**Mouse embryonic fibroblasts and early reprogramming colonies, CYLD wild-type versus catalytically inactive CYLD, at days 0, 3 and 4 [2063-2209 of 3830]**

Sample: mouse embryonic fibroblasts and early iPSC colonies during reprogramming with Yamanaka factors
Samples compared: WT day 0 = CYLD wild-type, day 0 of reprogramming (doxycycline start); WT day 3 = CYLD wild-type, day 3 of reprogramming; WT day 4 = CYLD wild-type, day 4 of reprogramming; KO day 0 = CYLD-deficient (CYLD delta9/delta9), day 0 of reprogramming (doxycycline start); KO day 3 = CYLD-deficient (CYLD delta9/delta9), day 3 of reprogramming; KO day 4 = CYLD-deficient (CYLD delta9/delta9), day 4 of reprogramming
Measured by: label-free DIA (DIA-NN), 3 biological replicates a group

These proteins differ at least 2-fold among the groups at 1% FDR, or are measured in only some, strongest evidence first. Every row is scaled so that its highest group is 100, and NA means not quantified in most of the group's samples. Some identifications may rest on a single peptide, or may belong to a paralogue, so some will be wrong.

Gclc (Glutamate--cysteine ligase catalytic subunit) [P97494]; WT day 0 = 79, WT day 3 = 100, WT day 4 = 99, KO day 0 = 50, KO day 3 = 40, KO day 4 = 30
Rela (Transcription factor p65) [Q04207]; WT day 0 = 77, WT day 3 = 83, WT day 4 = 100, KO day 0 = 42, KO day 3 = 71, KO day 4 = 69
Mga (MAX gene-associated protein) [A2AWL7]; WT day 0 = 37, WT day 3 = 52, WT day 4 = 53, KO day 0 = 44, KO day 3 = 64, KO day 4 = 100
Mink1 (Misshapen-like kinase 1) [Q9JM52]; WT day 0 = 69, WT day 3 = 95, WT day 4 = 100, KO day 0 = 41, KO day 3 = 59, KO day 4 = 61
Afdn (Afadin) [Q9QZQ1]; WT day 0 = 54, WT day 3 = 91, WT day 4 = 100, KO day 0 = 47, KO day 3 = 54, KO day 4 = 61
Psmb6 (Proteasome subunit beta type-6) [Q60692]; WT day 0 = 53, WT day 3 = 100, WT day 4 = 91, KO day 0 = 48, KO day 3 = 58, KO day 4 = 41
Fam117b (Protein FAM117B) [Q3U3E2]; WT day 0 = 46, WT day 3 = 91, WT day 4 = 100, KO day 0 = NA, KO day 3 = 30, KO day 4 = 30
Arf4/Arf5 (ADP-ribosylation factor 4) [P61750]; WT day 0 = 100, WT day 3 = 38, WT day 4 = 56, KO day 0 = 27, KO day 3 = 28, KO day 4 = 28
Tap1 (Antigen peptide transporter 1) [P21958]; WT day 0 = 26, WT day 3 = NA, WT day 4 = NA, KO day 0 = 100, KO day 3 = 69, KO day 4 = 44
Zfand6 (AN1-type zinc finger protein 6) [Q9DCH6]; WT day 0 = NA, WT day 3 = 99, WT day 4 = 100, KO day 0 = NA, KO day 3 = 33, KO day 4 = 33
Lemd2 (LEM domain-containing protein 2) [Q6DVA0]; WT day 0 = 82, WT day 3 = 39, WT day 4 = 43, KO day 0 = 100, KO day 3 = 62, KO day 4 = 56
Fads2 (Acyl-CoA 6-desaturase) [Q9Z0R9]; WT day 0 = 88, WT day 3 = 56, WT day 4 = 37, KO day 0 = 100, KO day 3 = 56, KO day 4 = 64
Basp1 (Brain acid soluble protein 1) [Q91XV3]; WT day 0 = 60, WT day 3 = 43, WT day 4 = 35, KO day 0 = 100, KO day 3 = 90, KO day 4 = 75
Dhrs7 (Dehydrogenase/reductase SDR family member 7) [Q9CXR1]; WT day 0 = NA, WT day 3 = 39, WT day 4 = 43, KO day 0 = 100, KO day 3 = 49, KO day 4 = 67
Rbpj (Recombining binding protein suppressor of hairless) [P31266]; WT day 0 = 100, WT day 3 = 46, WT day 4 = 55, KO day 0 = 92, KO day 3 = 54, KO day 4 = 58
Ran (GTP-binding nuclear protein Ran) [P62827]; WT day 0 = 69, WT day 3 = 100, WT day 4 = 99, KO day 0 = 42, KO day 3 = 54, KO day 4 = 60
Gnb2 (Guanine nucleotide-binding protein G(I)/G(S)/G(T) subunit beta-2) [P62880]; WT day 0 = 61, WT day 3 = 41, WT day 4 = 46, KO day 0 = 100, KO day 3 = 74, KO day 4 = 77
Pus3 (tRNA pseudouridine(38/39) synthase) [Q9JI38]; WT day 0 = 58, WT day 3 = 100, WT day 4 = 83, KO day 0 = 28, KO day 3 = 31, KO day 4 = 36
Prmt5 (Protein arginine N-methyltransferase 5) [Q8CIG8]; WT day 0 = 67, WT day 3 = 93, WT day 4 = 100, KO day 0 = 42, KO day 3 = 53, KO day 4 = 55
Grn (Progranulin) [P28798]; WT day 0 = 53, WT day 3 = 37, WT day 4 = 50, KO day 0 = 100, KO day 3 = 88, KO day 4 = 64
Rbm28 (RNA-binding protein 28) [Q8CGC6]; WT day 0 = 44, WT day 3 = 55, WT day 4 = 53, KO day 0 = 59, KO day 3 = 87, KO day 4 = 100
Ubr4 (E3 ubiquitin-protein ligase UBR4) [A2AN08]; WT day 0 = 80, WT day 3 = 93, WT day 4 = 100, KO day 0 = 46, KO day 3 = 70, KO day 4 = 68
Tmem131 (Transmembrane protein 131) [O70472]; WT day 0 = 88, WT day 3 = 35, WT day 4 = 47, KO day 0 = 100, KO day 3 = 61, KO day 4 = 62
Slc7a5 (Large neutral amino acids transporter small subunit 1) [Q9Z127]; WT day 0 = 39, WT day 3 = 68, WT day 4 = 69, KO day 0 = 43, KO day 3 = 84, KO day 4 = 100
Tspan7 (Tetraspanin-7) [Q62283]; WT day 0 = 26, WT day 3 = 30, WT day 4 = 22, KO day 0 = 70, KO day 3 = 100, KO day 4 = 67
Ccnb1 (G2/mitotic-specific cyclin-B1) [P24860]; WT day 0 = 52, WT day 3 = 100, WT day 4 = 59, KO day 0 = 34, KO day 3 = 42, KO day 4 = 59
Col4a1 (Collagen alpha-1(IV) chain) [P02463]; WT day 0 = 82, WT day 3 = 38, WT day 4 = 37, KO day 0 = 100, KO day 3 = 82, KO day 4 = 46
Ttpal (Alpha-tocopherol transfer protein-like) [Q9D3D0]; WT day 0 = 79, WT day 3 = 84, WT day 4 = 100, KO day 0 = 31, KO day 3 = 34, KO day 4 = 48
Tmem115 (Transmembrane protein 115) [Q9WUH1]; WT day 0 = 57, WT day 3 = 34, WT day 4 = 50, KO day 0 = 100, KO day 3 = 73, KO day 4 = 80
Klhdc4 (Kelch domain-containing protein 4) [Q921I2]; WT day 0 = 74, WT day 3 = 96, WT day 4 = 100, KO day 0 = 50, KO day 3 = 49, KO day 4 = 46
Trim26 (Tripartite motif-containing protein 26) [Q99PN3]; WT day 0 = 90, WT day 3 = 70, WT day 4 = 100, KO day 0 = NA, KO day 3 = 26, KO day 4 = 28
Dpysl3 (Dihydropyrimidinase-related protein 3) [Q62188]; WT day 0 = 100, WT day 3 = 71, WT day 4 = 90, KO day 0 = 55, KO day 3 = 56, KO day 4 = 41
Fkbp3 (Peptidyl-prolyl cis-trans isomerase FKBP3) [Q62446]; WT day 0 = 46, WT day 3 = 100, WT day 4 = 86, KO day 0 = 40, KO day 3 = 48, KO day 4 = 41
Gli3 (Transcriptional activator GLI3) [Q61602]; WT day 0 = 100, WT day 3 = 52, WT day 4 = 40, KO day 0 = 50, KO day 3 = 32, KO day 4 = 68
Rnf10 (E3 ubiquitin-protein ligase RNF10) [Q3UIW5]; WT day 0 = 100, WT day 3 = 50, WT day 4 = 47, KO day 0 = NA, KO day 3 = 20, KO day 4 = 28
H1-4 (Histone H1.4) [P43274]; WT day 0 = 62, WT day 3 = 56, WT day 4 = 42, KO day 0 = 94, KO day 3 = 82, KO day 4 = 100
Pitx2 (Pituitary homeobox 2) [P97474]; WT day 0 = 45, WT day 3 = 31, WT day 4 = 19, KO day 0 = 54, KO day 3 = 100, KO day 4 = 51
Lpar1 (Lysophosphatidic acid receptor 1) [P61793]; WT day 0 = 77, WT day 3 = 33, WT day 4 = 45, KO day 0 = 100, KO day 3 = 65, KO day 4 = 49
Ergic3 (Endoplasmic reticulum-Golgi intermediate compartment protein 3) [Q9CQE7]; WT day 0 = 60, WT day 3 = 42, WT day 4 = 55, KO day 0 = 100, KO day 3 = 86, KO day 4 = 81
Slc5a3 (Sodium/myo-inositol cotransporter) [Q9JKZ2]; WT day 0 = 100, WT day 3 = 43, WT day 4 = 59, KO day 0 = 86, KO day 3 = 64, KO day 4 = 54
Ranbp1 (Ran-specific GTPase-activating protein) [P34022]; WT day 0 = 42, WT day 3 = 100, WT day 4 = 82, KO day 0 = 29, KO day 3 = 47, KO day 4 = 42
Scarb1 (Scavenger receptor class B member 1) [Q61009]; WT day 0 = 72, WT day 3 = 46, WT day 4 = 35, KO day 0 = 100, KO day 3 = 66, KO day 4 = 74
Srfbp1 (Serum response factor-binding protein 1) [Q9CZ91]; WT day 0 = 41, WT day 3 = 53, WT day 4 = 48, KO day 0 = 53, KO day 3 = 90, KO day 4 = 100
Cep250 (Centrosome-associated protein CEP250) [Q60952]; WT day 0 = 78, WT day 3 = 97, WT day 4 = 100, KO day 0 = 38, KO day 3 = 42, KO day 4 = 55
Nup54 (Nuclear pore complex protein Nup54) [Q8BTS4]; WT day 0 = 44, WT day 3 = 52, WT day 4 = 51, KO day 0 = 74, KO day 3 = 90, KO day 4 = 100
Pla2g4a (Cytosolic phospholipase A2) [P47713]; WT day 0 = 100, WT day 3 = 53, WT day 4 = 61, KO day 0 = 49, KO day 3 = 42, KO day 4 = 41
Hikeshi (Protein Hikeshi) [Q9DD02]; WT day 0 = NA, WT day 3 = 100, WT day 4 = 75, KO day 0 = NA, KO day 3 = 31, KO day 4 = 29
Mccc1 (Methylcrotonoyl-CoA carboxylase subunit alpha, mitochondrial) [Q99MR8]; WT day 0 = 100, WT day 3 = 30, WT day 4 = 40, KO day 0 = 88, KO day 3 = 62, KO day 4 = 52
Tsc22d2 (TSC22 domain family protein 2) [E9Q7M2]; WT day 0 = 100, WT day 3 = 70, WT day 4 = 57, KO day 0 = 39, KO day 3 = 27, KO day 4 = 32
Tuba4a/Tuba1c (Tubulin alpha-4A chain) [P68368]; WT day 0 = 82, WT day 3 = 89, WT day 4 = 100, KO day 0 = 39, KO day 3 = 77, KO day 4 = 70
Fhip2a (FHF complex subunit HOOK interacting protein 2A) [Q8CDM8]; WT day 0 = 66, WT day 3 = 96, WT day 4 = 100, KO day 0 = 36, KO day 3 = 82, KO day 4 = 60
Nsa2 (Ribosome biogenesis protein NSA2 homolog) [Q9CR47]; WT day 0 = 43, WT day 3 = 49, WT day 4 = 46, KO day 0 = 69, KO day 3 = 78, KO day 4 = 100
Ate1 (Arginyl-tRNA--protein transferase 1) [Q9Z2A5]; WT day 0 = 100, WT day 3 = 92, WT day 4 = 99, KO day 0 = 44, KO day 3 = 52, KO day 4 = 46
Agpat3 (1-acyl-sn-glycerol-3-phosphate acyltransferase gamma) [Q9D517]; WT day 0 = 82, WT day 3 = 35, WT day 4 = 43, KO day 0 = 100, KO day 3 = 74, KO day 4 = 75
Tbcd (Tubulin-specific chaperone D) [Q8BYA0]; WT day 0 = 65, WT day 3 = 95, WT day 4 = 100, KO day 0 = 38, KO day 3 = 69, KO day 4 = 65
Aprt (Adenine phosphoribosyltransferase) [P08030]; WT day 0 = 45, WT day 3 = 100, WT day 4 = 94, KO day 0 = 33, KO day 3 = 65, KO day 4 = 61
Armh3 (Armadillo-like helical domain-containing protein 3) [Q6PD19]; WT day 0 = 100, WT day 3 = 64, WT day 4 = 87, KO day 0 = 51, KO day 3 = 23, KO day 4 = 23
Gnpda1 (Glucosamine-6-phosphate deaminase 1) [O88958]; WT day 0 = 51, WT day 3 = 75, WT day 4 = 100, KO day 0 = 37, KO day 3 = 48, KO day 4 = 38
Ttc17 (Tetratricopeptide repeat protein 17) [E9PVB5]; WT day 0 = 32, WT day 3 = 31, WT day 4 = 34, KO day 0 = 100, KO day 3 = 52, KO day 4 = 51
Vcp (Transitional endoplasmic reticulum ATPase) [Q01853]; WT day 0 = 91, WT day 3 = 89, WT day 4 = 100, KO day 0 = 84, KO day 3 = 57, KO day 4 = 48
Pkn2 (Serine/threonine-protein kinase N2) [Q8BWW9]; WT day 0 = 96, WT day 3 = 100, WT day 4 = 94, KO day 0 = 41, KO day 3 = 63, KO day 4 = 66
Stx11 (Syntaxin-11) [Q9D3G5]; WT day 0 = 38, WT day 3 = 61, WT day 4 = 78, KO day 0 = 100, KO day 3 = 48, KO day 4 = 45
Romo1 (Reactive oxygen species modulator 1) [P60603]; WT day 0 = 41, WT day 3 = 63, WT day 4 = 53, KO day 0 = 71, KO day 3 = 98, KO day 4 = 100
Nars1 (Asparagine--tRNA ligase, cytoplasmic) [Q8BP47]; WT day 0 = 57, WT day 3 = 100, WT day 4 = 88, KO day 0 = 34, KO day 3 = 48, KO day 4 = 42
Ankzf1 (tRNA endonuclease ANKZF1) [Q80UU1]; WT day 0 = 100, WT day 3 = 67, WT day 4 = 78, KO day 0 = NA, KO day 3 = 35, KO day 4 = 35
Icmt (Protein-S-isoprenylcysteine O-methyltransferase) [Q9EQK7]; WT day 0 = 100, WT day 3 = 33, WT day 4 = 39, KO day 0 = 68, KO day 3 = 48, KO day 4 = 42
Rcn1 (Reticulocalbin-1) [Q05186]; WT day 0 = 56, WT day 3 = 28, WT day 4 = 27, KO day 0 = 100, KO day 3 = 74, KO day 4 = 47
Gna11 (Guanine nucleotide-binding protein subunit alpha-11) [P21278]; WT day 0 = 40, WT day 3 = 46, WT day 4 = 49, KO day 0 = 100, KO day 3 = 89, KO day 4 = 71
Fundc2 (FUN14 domain-containing protein 2) [Q9D6K8]; WT day 0 = 71, WT day 3 = 38, WT day 4 = 38, KO day 0 = 100, KO day 3 = 60, KO day 4 = 70
Tra2a (Transformer-2 protein homolog alpha) [Q6PFR5]; WT day 0 = 35, WT day 3 = 72, WT day 4 = 67, KO day 0 = 92, KO day 3 = 89, KO day 4 = 100
Dcn (Decorin) [P28654]; WT day 0 = NA, WT day 3 = 34, WT day 4 = 35, KO day 0 = NA, KO day 3 = 100, KO day 4 = 72
Jmjd6 (Bifunctional arginine demethylase and lysyl-hydroxylase JMJD6) [Q9ERI5]; WT day 0 = 43, WT day 3 = 91, WT day 4 = 100, KO day 0 = 35, KO day 3 = 58, KO day 4 = 70
Ndufs3 (NADH dehydrogenase [ubiquinone] iron-sulfur protein 3, mitochondrial) [Q9DCT2]; WT day 0 = 66, WT day 3 = 48, WT day 4 = 42, KO day 0 = 100, KO day 3 = 81, KO day 4 = 78
Golga2 (Golgin subfamily A member 2) [Q921M4]; WT day 0 = 55, WT day 3 = 41, WT day 4 = 46, KO day 0 = 100, KO day 3 = 68, KO day 4 = 63
Gnpda2 (Glucosamine-6-phosphate deaminase 2) [Q9CRC9]; WT day 0 = 100, WT day 3 = 49, WT day 4 = 48, KO day 0 = 68, KO day 3 = 30, KO day 4 = 33
Usp4 (Ubiquitin carboxyl-terminal hydrolase 4) [P35123]; WT day 0 = 63, WT day 3 = 98, WT day 4 = 100, KO day 0 = 42, KO day 3 = 78, KO day 4 = 75
Txn2 (Thioredoxin, mitochondrial) [P97493]; WT day 0 = 41, WT day 3 = 68, WT day 4 = 67, KO day 0 = 65, KO day 3 = 100, KO day 4 = 96
Dvl2/Dvl3 (Segment polarity protein dishevelled homolog DVL-2) [Q60838]; WT day 0 = 96, WT day 3 = 89, WT day 4 = 100, KO day 0 = 43, KO day 3 = 46, KO day 4 = 42
Cd34 (Hematopoietic progenitor cell antigen CD34) [Q64314]; WT day 0 = 34, WT day 3 = 58, WT day 4 = 41, KO day 0 = 97, KO day 3 = 100, KO day 4 = 100
Trmt5 (tRNA (guanine(37)-N(1))-methyltransferase) [Q9D0C4]; WT day 0 = 45, WT day 3 = 100, WT day 4 = 89, KO day 0 = 33, KO day 3 = 32, KO day 4 = 43
Rpl22l1 (Ribosomal protein eL22-like 1) [Q9D7S7]; WT day 0 = 36, WT day 3 = 100, WT day 4 = 82, KO day 0 = 45, KO day 3 = 64, KO day 4 = 55
Ccdc124 (Coiled-coil domain-containing protein 124) [Q9D8X2]; WT day 0 = 96, WT day 3 = 74, WT day 4 = 87, KO day 0 = 100, KO day 3 = 46, KO day 4 = 45
Pofut2 (GDP-fucose protein O-fucosyltransferase 2) [Q8VHI3]; WT day 0 = 61, WT day 3 = 43, WT day 4 = 40, KO day 0 = 100, KO day 3 = 64, KO day 4 = 56
Metap1 (Methionine aminopeptidase 1) [Q8BP48]; WT day 0 = 53, WT day 3 = 100, WT day 4 = 92, KO day 0 = 47, KO day 3 = 76, KO day 4 = 88
Dnajc2 (DnaJ homolog subfamily C member 2) [P54103]; WT day 0 = 55, WT day 3 = 100, WT day 4 = 98, KO day 0 = 45, KO day 3 = 64, KO day 4 = 61
Gorasp1/Gorasp2 (Golgi reassembly-stacking protein 1) [Q91X51]; WT day 0 = 100, WT day 3 = 35, WT day 4 = 48, KO day 0 = 92, KO day 3 = 61, KO day 4 = 48
Cyrib (CYFIP-related Rac1 interactor B) [Q921M7]; WT day 0 = 24, WT day 3 = 100, WT day 4 = 79, KO day 0 = 49, KO day 3 = 31, KO day 4 = 31
Banp (Protein BANP) [Q8VBU8]; WT day 0 = 39, WT day 3 = 41, WT day 4 = 45, KO day 0 = 76, KO day 3 = 78, KO day 4 = 100
Kiaa1671 (Uncharacterized protein KIAA1671) [Q8BRV5]; WT day 0 = 91, WT day 3 = 42, WT day 4 = 67, KO day 0 = 100, KO day 3 = 50, KO day 4 = 43
Selenof (Selenoprotein F) [Q9ERR7]; WT day 0 = 55, WT day 3 = 44, WT day 4 = 40, KO day 0 = 100, KO day 3 = 68, KO day 4 = 62
Arid1b (AT-rich interactive domain-containing protein 1B) [E9Q4N7]; WT day 0 = 79, WT day 3 = 47, WT day 4 = 43, KO day 0 = 100, KO day 3 = 49, KO day 4 = 56
Trim47 (E3 ubiquitin-protein ligase TRIM47) [Q8C0E3]; WT day 0 = 100, WT day 3 = 96, WT day 4 = 96, KO day 0 = 44, KO day 3 = 45, KO day 4 = 36
Cmtr2 (Cap-specific mRNA (nucleoside-2'-O-)-methyltransferase 2) [Q8BWQ4]; WT day 0 = 49, WT day 3 = 94, WT day 4 = 100, KO day 0 = 37, KO day 3 = 83, KO day 4 = 89
Hoxc6 (Homeobox protein Hox-C6) [P10629]; WT day 0 = 100, WT day 3 = 58, WT day 4 = 55, KO day 0 = 97, KO day 3 = 29, KO day 4 = 30
Gtf3c4 (General transcription factor 3C polypeptide 4) [Q8BMQ2]; WT day 0 = 43, WT day 3 = 73, WT day 4 = 66, KO day 0 = 49, KO day 3 = 92, KO day 4 = 100
Slirp (SRA stem-loop-interacting RNA-binding protein, mitochondrial) [Q9D8T7]; WT day 0 = 46, WT day 3 = 56, WT day 4 = 63, KO day 0 = 80, KO day 3 = 98, KO day 4 = 100
Psma3 (Proteasome subunit alpha type-3) [O70435]; WT day 0 = 59, WT day 3 = 89, WT day 4 = 100, KO day 0 = 49, KO day 3 = 53, KO day 4 = 45
Cwf19l1 (CWF19-like protein 1) [Q8CI33]; WT day 0 = 62, WT day 3 = 100, WT day 4 = 91, KO day 0 = 38, KO day 3 = 64, KO day 4 = 63
Tango2 (Transport and Golgi organization 2 homolog) [P54797]; WT day 0 = 26, WT day 3 = 98, WT day 4 = 100, KO day 0 = 27, KO day 3 = 60, KO day 4 = 46
Nck1 (SH2/SH3 adapter protein Nck1) [Q99M51]; WT day 0 = 66, WT day 3 = 74, WT day 4 = 100, KO day 0 = 45, KO day 3 = 49, KO day 4 = 44
Spcs1 (Signal peptidase complex subunit 1) [Q9D958]; WT day 0 = 34, WT day 3 = 48, WT day 4 = 42, KO day 0 = 100, KO day 3 = 61, KO day 4 = 61
Ranbp3 (Ran-binding protein 3) [Q9CT10]; WT day 0 = 84, WT day 3 = 94, WT day 4 = 100, KO day 0 = 48, KO day 3 = 60, KO day 4 = 59
Uqcrb (Cytochrome b-c1 complex subunit 7) [Q9D855]; WT day 0 = 62, WT day 3 = 36, WT day 4 = 40, KO day 0 = 77, KO day 3 = 100, KO day 4 = 75
Pus7 (Pseudouridylate synthase 7 homolog) [Q91VU7]; WT day 0 = 72, WT day 3 = 100, WT day 4 = 99, KO day 0 = 44, KO day 3 = 57, KO day 4 = 63
Ppfia3 (Liprin-alpha-3) [P60469]; WT day 0 = 29, WT day 3 = 69, WT day 4 = 100, KO day 0 = 79, KO day 3 = 78, KO day 4 = 79
Rab2a (Ras-related protein Rab-2A) [P53994]; WT day 0 = 89, WT day 3 = 39, WT day 4 = 48, KO day 0 = 100, KO day 3 = 56, KO day 4 = 61
Ngef (Ephexin-1) [Q8CHT1]; WT day 0 = NA, WT day 3 = 94, WT day 4 = 100, KO day 0 = NA, KO day 3 = 47, KO day 4 = 54
Smarce1 (SWI/SNF-related matrix-associated actin-dependent regulator of chromatin subfamily E member 1) [O54941]; WT day 0 = 83, WT day 3 = 42, WT day 4 = 47, KO day 0 = 100, KO day 3 = 76, KO day 4 = 78
Lactb (Serine beta-lactamase-like protein LACTB, mitochondrial) [Q9EP89]; WT day 0 = 100, WT day 3 = 41, WT day 4 = 32, KO day 0 = 86, KO day 3 = 57, KO day 4 = 45
Bcat1 (Branched-chain-amino-acid aminotransferase, cytosolic) [P24288]; WT day 0 = 27, WT day 3 = 100, WT day 4 = 81, KO day 0 = NA, KO day 3 = 39, KO day 4 = 39
Grk2 (Beta-adrenergic receptor kinase 1) [Q99MK8]; WT day 0 = 74, WT day 3 = 100, WT day 4 = 85, KO day 0 = 30, KO day 3 = 71, KO day 4 = 79
Adprh (ADP-ribosylhydrolase ARH1) [P54923]; WT day 0 = 100, WT day 3 = 76, WT day 4 = 95, KO day 0 = 43, KO day 3 = 56, KO day 4 = 39
Dnajb2 (DnaJ homolog subfamily B member 2) [Q9QYI5]; WT day 0 = 94, WT day 3 = 37, WT day 4 = 37, KO day 0 = 100, KO day 3 = 43, KO day 4 = 51
Pear1 (Platelet endothelial aggregation receptor 1) [Q8VIK5]; WT day 0 = 68, WT day 3 = 47, WT day 4 = 37, KO day 0 = 100, KO day 3 = 59, KO day 4 = 69
Larp1b (La ribonucleoprotein 1B) [F6U5V1]; WT day 0 = NA, WT day 3 = 100, WT day 4 = 65, KO day 0 = NA, KO day 3 = 35, KO day 4 = 45
Arxes1/Arxes2 (Adipocyte-related X-chromosome expressed sequence 1) [C0HK79]; WT day 0 = 47, WT day 3 = 55, WT day 4 = 56, KO day 0 = 73, KO day 3 = 92, KO day 4 = 100
Actg1/Actg2/Acta1/… (Actin, cytoplasmic 2) [P63260]; WT day 0 = 100, WT day 3 = 23, WT day 4 = NA, KO day 0 = NA, KO day 3 = NA, KO day 4 = NA
Fbxo3 (F-box only protein 3) [Q9DC63]; WT day 0 = 40, WT day 3 = 78, WT day 4 = 100, KO day 0 = 33, KO day 3 = 55, KO day 4 = 60
Phgdh (D-3-phosphoglycerate dehydrogenase) [Q61753]; WT day 0 = 65, WT day 3 = 100, WT day 4 = 89, KO day 0 = 31, KO day 3 = 63, KO day 4 = 58
Kif22 (Kinesin-like protein KIF22) [Q3V300]; WT day 0 = 52, WT day 3 = 57, WT day 4 = 31, KO day 0 = 56, KO day 3 = 76, KO day 4 = 100
Bin1 (Myc box-dependent-interacting protein 1) [O08539]; WT day 0 = 62, WT day 3 = 89, WT day 4 = 100, KO day 0 = 40, KO day 3 = 50, KO day 4 = 47
Rbfox2 (RNA binding protein fox-1 homolog 2) [Q8BP71]; WT day 0 = 69, WT day 3 = 45, WT day 4 = 44, KO day 0 = 100, KO day 3 = 64, KO day 4 = 62
Szrd1 (SUZ RNA-binding domain-containing) [Q6NXN1]; WT day 0 = 38, WT day 3 = 100, WT day 4 = 67, KO day 0 = 23, KO day 3 = 33, KO day 4 = 28
Arl2 (ADP-ribosylation factor-like protein 2) [Q9D0J4]; WT day 0 = 27, WT day 3 = 84, WT day 4 = 97, KO day 0 = 48, KO day 3 = 100, KO day 4 = 92
Rbp1 (Retinol-binding protein 1) [Q00915]; WT day 0 = 25, WT day 3 = 100, WT day 4 = 77, KO day 0 = 32, KO day 3 = 50, KO day 4 = 51
Ptgs1 (Prostaglandin G/H synthase 1) [P22437]; WT day 0 = 53, WT day 3 = 28, WT day 4 = 45, KO day 0 = 100, KO day 3 = 50, KO day 4 = 48
Vars1 (Valine--tRNA ligase) [Q9Z1Q9]; WT day 0 = 61, WT day 3 = 100, WT day 4 = 96, KO day 0 = 46, KO day 3 = 58, KO day 4 = 55
Incenp (Inner centromere protein) [Q9WU62]; WT day 0 = 41, WT day 3 = 52, WT day 4 = 43, KO day 0 = 79, KO day 3 = 80, KO day 4 = 100
P3h1 (Prolyl 3-hydroxylase 1) [Q3V1T4]; WT day 0 = 67, WT day 3 = 35, WT day 4 = 38, KO day 0 = 100, KO day 3 = 73, KO day 4 = 49
Npr3 (Atrial natriuretic peptide receptor 3) [P70180]; WT day 0 = NA, WT day 3 = 51, WT day 4 = 27, KO day 0 = NA, KO day 3 = 100, KO day 4 = 82
Pygb (Glycogen phosphorylase, brain form) [Q8CI94]; WT day 0 = 83, WT day 3 = 100, WT day 4 = 90, KO day 0 = 42, KO day 3 = 66, KO day 4 = 59
Atp6v0a2 (V-type proton ATPase 116 kDa subunit a 2) [P15920]; WT day 0 = 73, WT day 3 = 36, WT day 4 = 41, KO day 0 = 100, KO day 3 = 59, KO day 4 = 48
Hexb (Beta-hexosaminidase subunit beta) [P20060]; WT day 0 = 86, WT day 3 = 36, WT day 4 = 41, KO day 0 = 100, KO day 3 = 71, KO day 4 = 50
Tmem19 (Transmembrane protein 19) [Q91W52]; WT day 0 = 35, WT day 3 = 33, WT day 4 = 43, KO day 0 = 74, KO day 3 = 100, KO day 4 = 72
Pkn1 (Serine/threonine-protein kinase N1) [P70268]; WT day 0 = 60, WT day 3 = 100, WT day 4 = 97, KO day 0 = 38, KO day 3 = 64, KO day 4 = 66
Pdk3 ([Pyruvate dehydrogenase (acetyl-transferring)] kinase isozyme 3, mitochondrial) [Q922H2]; WT day 0 = 64, WT day 3 = 44, WT day 4 = 44, KO day 0 = 100, KO day 3 = 79, KO day 4 = 68
Yeats2 (YEATS domain-containing protein 2) [Q3TUF7]; WT day 0 = 65, WT day 3 = 63, WT day 4 = 38, KO day 0 = 100, KO day 3 = 83, KO day 4 = 87
Npepps (Puromycin-sensitive aminopeptidase) [Q11011]; WT day 0 = 73, WT day 3 = 93, WT day 4 = 100, KO day 0 = 60, KO day 3 = 48, KO day 4 = 39
Bet1l (BET1-like protein) [O35153]; WT day 0 = 49, WT day 3 = 36, WT day 4 = 42, KO day 0 = 100, KO day 3 = 45, KO day 4 = 49
Znf330 (Zinc finger protein 330) [Q922H9]; WT day 0 = 53, WT day 3 = 100, WT day 4 = 91, KO day 0 = 39, KO day 3 = 69, KO day 4 = 59
H2az1/H2az2 (Histone H2A.Z) [P0C0S6]; WT day 0 = 50, WT day 3 = 54, WT day 4 = 37, KO day 0 = 72, KO day 3 = 96, KO day 4 = 100
Nans (N-acetylneuraminate-9-phosphate synthase) [Q99J77]; WT day 0 = 55, WT day 3 = 79, WT day 4 = 100, KO day 0 = 40, KO day 3 = 56, KO day 4 = 53
Acsl4 (Long-chain-fatty-acid--CoA ligase 4) [Q9QUJ7]; WT day 0 = 100, WT day 3 = 36, WT day 4 = 41, KO day 0 = 85, KO day 3 = 56, KO day 4 = 55
Peg10 (Retrotransposon-derived protein PEG10) [Q7TN75]; WT day 0 = NA, WT day 3 = 89, WT day 4 = 43, KO day 0 = NA, KO day 3 = 63, KO day 4 = 100
Hspa9 (Stress-70 protein, mitochondrial) [P38647]; WT day 0 = 50, WT day 3 = 55, WT day 4 = 58, KO day 0 = 80, KO day 3 = 96, KO day 4 = 100
Lama1 (Laminin subunit alpha-1) [P19137]; WT day 0 = NA, WT day 3 = 39, WT day 4 = 38, KO day 0 = 44, KO day 3 = 100, KO day 4 = 89
Maip1 (m-AAA protease-interacting protein 1, mitochondrial) [Q8BHE8]; WT day 0 = 40, WT day 3 = 66, WT day 4 = 71, KO day 0 = 71, KO day 3 = 100, KO day 4 = 100